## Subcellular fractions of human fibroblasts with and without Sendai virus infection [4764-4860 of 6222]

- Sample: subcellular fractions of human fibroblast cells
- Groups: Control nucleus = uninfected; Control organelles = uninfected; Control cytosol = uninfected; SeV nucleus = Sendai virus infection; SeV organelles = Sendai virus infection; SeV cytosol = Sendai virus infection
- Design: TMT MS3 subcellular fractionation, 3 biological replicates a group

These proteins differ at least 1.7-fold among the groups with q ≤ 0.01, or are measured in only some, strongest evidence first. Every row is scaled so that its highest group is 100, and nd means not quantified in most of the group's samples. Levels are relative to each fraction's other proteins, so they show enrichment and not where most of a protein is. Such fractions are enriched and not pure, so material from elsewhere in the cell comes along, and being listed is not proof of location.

| symbol | protein name | Control nucleus | Control organelles | Control cytosol | SeV nucleus | SeV organelles | SeV cytosol |
| --- | --- | --- | --- | --- | --- | --- | --- |
| RNF213 | E3 ubiquitin-protein ligase RNF213 | 43 | 62 | 96 | 42 | 67 | 100 |
| RSBN1 | Lysine-specific demethylase 9 | 100 | 27 | 25 | 95 | 23 | 22 |
| RPL36A | Large ribosomal subunit protein eL42 | 42 | 94 | 44 | 43 | 100 | 39 |
| SLC8A1 | Sodium/calcium exchanger 1 | 44 | 100 | 24 | 48 | 94 | 19 |
| EGFR | Epidermal growth factor receptor | 65 | 98 | 28 | 67 | 100 | 47 |
| DIPK1A | Divergent protein kinase domain 1A | 41 | 100 | 17 | 42 | 99 | 17 |
| VPS26B | Vacuolar protein sorting-associated protein 26B | 42 | 92 | 85 | 38 | 100 | 83 |
| TONSL | Tonsoku-like protein | 100 | 31 | 43 | 100 | 31 | 43 |
| KLHDC2 | Kelch domain-containing protein 2 | 47 | 22 | 96 | 42 | 22 | 100 |
| UTP25 | U3 small nucleolar RNA-associated protein 25 homolog | 100 | 32 | 40 | 90 | 27 | 34 |
| STUB1 | E3 ubiquitin-protein ligase CHIP | 37 | 50 | 100 | 39 | 52 | 89 |
| NAGPA | N-acetylglucosamine-1-phosphodiester alpha-N-acetylglucosaminidase | 36 | 100 | 27 | 42 | 95 | 31 |
| SNX14 | Sorting nexin-14 | 62 | 100 | 28 | 60 | 98 | 29 |
| ZKSCAN8 | Zinc finger protein with KRAB and SCAN domains 8 | 97 | 23 | 24 | 100 | 16 | 44 |
| AGPAT1 | 1-acyl-sn-glycerol-3-phosphate acyltransferase alpha | 94 | 100 | 24 | 75 | 90 | 25 |
| ANKRD27 | Ankyrin repeat domain-containing protein 27 | 33 | 91 | 62 | 34 | 100 | 70 |
| RPSA | Small ribosomal subunit protein uS2 | 47 | 100 | 43 | 45 | 95 | 45 |
| POLR1B | DNA-directed RNA polymerase I subunit RPA2 | 100 | 26 | 24 | 93 | 22 | 23 |
| RPL35A | Large ribosomal subunit protein eL33 | 53 | 91 | 40 | 48 | 100 | 37 |
| RPS9 | Small ribosomal subunit protein uS4 | 52 | 100 | 45 | 54 | 100 | 42 |
| PRIMPOL | DNA-directed primase/polymerase protein | 31 | 42 | 93 | 30 | 37 | 100 |
| EIF2S1 | Eukaryotic translation initiation factor 2 subunit 1 | 42 | 95 | 78 | 38 | 100 | 71 |
| SESTD1 | SEC14 domain and spectrin repeat-containing protein 1 | 25 | 33 | 100 | 28 | 45 | 92 |
| INPP5K | Inositol polyphosphate 5-phosphatase K | 60 | 100 | 31 | 58 | 90 | 31 |
| ALDH7A1 | Alpha-aminoadipic semialdehyde dehydrogenase | 46 | 56 | 100 | 43 | 50 | 98 |
| DHTKD1 | 2-oxoadipate dehydrogenase complex component E1 | 78 | 100 | 45 | 80 | 89 | 38 |
| ESPL1 | Separin | 37 | 79 | 93 | 40 | 92 | 100 |
| DSN1 | Kinetochore-associated protein DSN1 homolog | 100 | 39 | 57 | 98 | 34 | 50 |
| SNX17 | Sorting nexin-17 | 46 | 98 | 97 | 43 | 96 | 100 |
| SNRPE | Small nuclear ribonucleoprotein E | 100 | 25 | 41 | 84 | 25 | 37 |
| SALL1 | Sal-like protein 1 | 100 | 28 | 40 | 97 | 30 | 39 |
| MTF2 | Metal-response element-binding transcription factor 2 | 85 | 26 | 28 | 100 | 25 | 23 |
| SCUBE3 | Signal peptide, CUB and EGF-like domain-containing protein 3 | 43 | 86 | 54 | 45 | 100 | 56 |
| ATP6AP1 | V-type proton ATPase subunit S1 | 45 | 100 | 24 | 46 | 100 | 23 |
| TAOK2 | Serine/threonine-protein kinase TAO2 | 63 | 100 | 40 | 54 | 99 | 38 |
| BICD2 | Protein bicaudal D homolog 2 | 40 | 52 | 88 | 38 | 49 | 100 |
| ORC5 | Origin recognition complex subunit 5 | 90 | 27 | 22 | 100 | 22 | 19 |
| PNKD | Probable thioesterase PNKD | 67 | 90 | 29 | 66 | 100 | 27 |
| NOSIP | Nitric oxide synthase-interacting protein | 99 | 40 | 66 | 100 | 40 | 70 |
| KIF1C | Kinesin-like protein KIF1C | 37 | 56 | 100 | 35 | 61 | 94 |
| ITGB3 | Integrin beta-3 | 66 | 99 | 41 | 68 | 100 | 45 |
| ARMCX3 | Armadillo repeat-containing X-linked protein 3 | 72 | 100 | 40 | 68 | 85 | 42 |
| YBX1 | Y-box-binding protein 1 | 41 | 100 | 56 | 40 | 93 | 53 |
| DENR | Density-regulated protein | 38 | 47 | 97 | 43 | 47 | 100 |
| IDH3A | Isocitrate dehydrogenase [NAD] subunit alpha, mitochondrial | 78 | 100 | 41 | 75 | 79 | 45 |
| RPL12 | Large ribosomal subunit protein uL11 | 53 | 100 | 44 | 53 | 97 | 46 |
| ACBD5 | Acyl-CoA-binding domain-containing protein 5 | 76 | 100 | 43 | 76 | 95 | 40 |
| ZNF598 | E3 ubiquitin-protein ligase ZNF598 | 50 | 95 | 39 | 51 | 100 | 36 |
| GSK3A | Glycogen synthase kinase-3 alpha | 43 | 81 | 97 | 42 | 80 | 100 |
| RPS26 | Small ribosomal subunit protein eS26 | 55 | 96 | 47 | 52 | 100 | 44 |
| UNG | Uracil-DNA glycosylase | 100 | 35 | 24 | 89 | 36 | 24 |
| FAM50A | Protein FAM50A | 60 | 38 | 99 | 54 | 41 | 100 |
| MTMR9 | Myotubularin-related protein 9 | 30 | 98 | 94 | 31 | 100 | 99 |
| TRIP12 | E3 ubiquitin-protein ligase TRIP12 | 88 | 43 | 70 | 100 | 46 | 62 |
| TMEM126A | Transmembrane protein 126A | 64 | 100 | 19 | 67 | 94 | 24 |
| RNF121 | E3 ubiquitin ligase RNF121 | 38 | 100 | 25 | 37 | 86 | 24 |
| PRG4 | Proteoglycan 4 | 25 | 86 | 100 | 23 | 79 | 88 |
| SGO2 | Shugoshin 2 | 77 | 32 | 28 | 100 | 29 | 29 |
| ARMCX1 | Armadillo repeat-containing X-linked protein 1 | 65 | 91 | 30 | 71 | 100 | 27 |
| PACSIN3 | Protein kinase C and casein kinase substrate in neurons protein 3 | 86 | 96 | 44 | 84 | 100 | 43 |
| EIF2S3 | Eukaryotic translation initiation factor 2 subunit 3 | 43 | 100 | 77 | 42 | 96 | 74 |
| JPH2 | Junctophilin-2 | 88 | 93 | 31 | 94 | 100 | 27 |
| WASF2 | Actin-binding protein WASF2 | 42 | 96 | 100 | 47 | 99 | 93 |
| ELAC2 | Zinc phosphodiesterase ELAC protein 2 | 58 | 49 | 87 | 51 | 43 | 100 |
| SYPL1 | Synaptophysin-like protein 1 | 53 | 98 | 43 | 48 | 100 | 38 |
| PCID2 | PCI domain-containing protein 2 | 66 | 41 | 100 | 69 | 36 | 96 |
| SAMD1 | Sterile alpha motif domain-containing protein 1 | 100 | 40 | 36 | 93 | 41 | 30 |
| TFCP2 | Alpha-globin transcription factor CP2 | 44 | 54 | 96 | 36 | 51 | 100 |
| KLHL42 | Kelch-like protein 42 | 21 | 24 | 93 | 23 | 25 | 100 |
| RPL10 | Large ribosomal subunit protein uL16 | 50 | 90 | 46 | 51 | 100 | 41 |
| LSM4 | U6 snRNA-associated Sm-like protein LSm4 | 99 | 43 | 66 | 100 | 41 | 64 |
| ZC2HC1A | Zinc finger C2HC domain-containing protein 1A | 41 | 99 | 100 | 35 | 95 | 98 |
| CENPK | Centromere protein K | 100 | 38 | 69 | 96 | 34 | 62 |
| CDYL2 | Chromodomain Y-like protein 2 | 100 | 35 | 27 | 95 | 29 | 28 |
| LARP1 | La-related protein 1 | 41 | 100 | 71 | 42 | 88 | 68 |
| STEEP1 | STING ER exit protein | 100 | 38 | 59 | 89 | 40 | 47 |
| TACO1 | Translational activator of cytochrome c oxidase 1 | 95 | 96 | 39 | 95 | 100 | 38 |
| LAMB2 | Laminin subunit beta-2 | 85 | 78 | 39 | 100 | 86 | 42 |
| XYLT1 | Xylosyltransferase 1 | 52 | 97 | 38 | 59 | 100 | 36 |
| PI4K2A | Phosphatidylinositol 4-kinase type 2-alpha | 35 | 100 | 36 | 35 | 96 | 41 |
| BCAS3 | BCAS3 microtubule associated cell migration factor | 36 | 54 | 92 | 40 | 62 | 100 |
| CDR2L | Cerebellar degeneration-related protein 2-like | 33 | 33 | 100 | 35 | 35 | 97 |
| HERC2 | E3 ubiquitin-protein ligase HERC2 | 44 | 76 | 95 | 44 | 80 | 100 |
| RPL21 | Large ribosomal subunit protein eL21 | 50 | 99 | 39 | 49 | 100 | 35 |
| RPS3A | Small ribosomal subunit protein eS1 | 61 | 96 | 42 | 56 | 100 | 40 |
| MINPP1 | Multiple inositol polyphosphate phosphatase 1 | 73 | 98 | 45 | 70 | 100 | 42 |
| TAF12 | Transcription initiation factor TFIID subunit 12 | 100 | 22 | 31 | 100 | 19 | 29 |
| CLASP1 | CLIP-associating protein 1 | 40 | 100 | 74 | 39 | 92 | 75 |
| SMG1 | Serine/threonine-protein kinase SMG1 | 46 | 97 | 80 | 44 | 100 | 81 |
| THSD4 | Thrombospondin type-1 domain-containing protein 4 | 56 | 90 | 43 | 59 | 100 | 47 |
| NFRKB | Nuclear factor related to kappa-B-binding protein | 100 | 39 | 38 | 100 | 35 | 36 |
| MIA2 | Melanoma inhibitory activity protein 2 | 72 | 100 | 32 | 71 | 91 | 33 |
| CHST12 | Carbohydrate sulfotransferase 12 | 48 | 100 | 28 | 50 | 92 | 26 |
| TAOK1 | Serine/threonine-protein kinase TAO1 | 63 | 100 | 39 | 59 | 94 | 39 |
| PISD | Phosphatidylserine decarboxylase proenzyme, mitochondrial | 75 | 99 | 35 | 71 | 100 | 36 |
| NOA1 | Nitric oxide-associated protein 1 | 89 | 100 | 35 | 83 | 96 | 37 |
| RAB32 | Ras-related protein Rab-32 | 51 | 100 | 33 | 48 | 94 | 36 |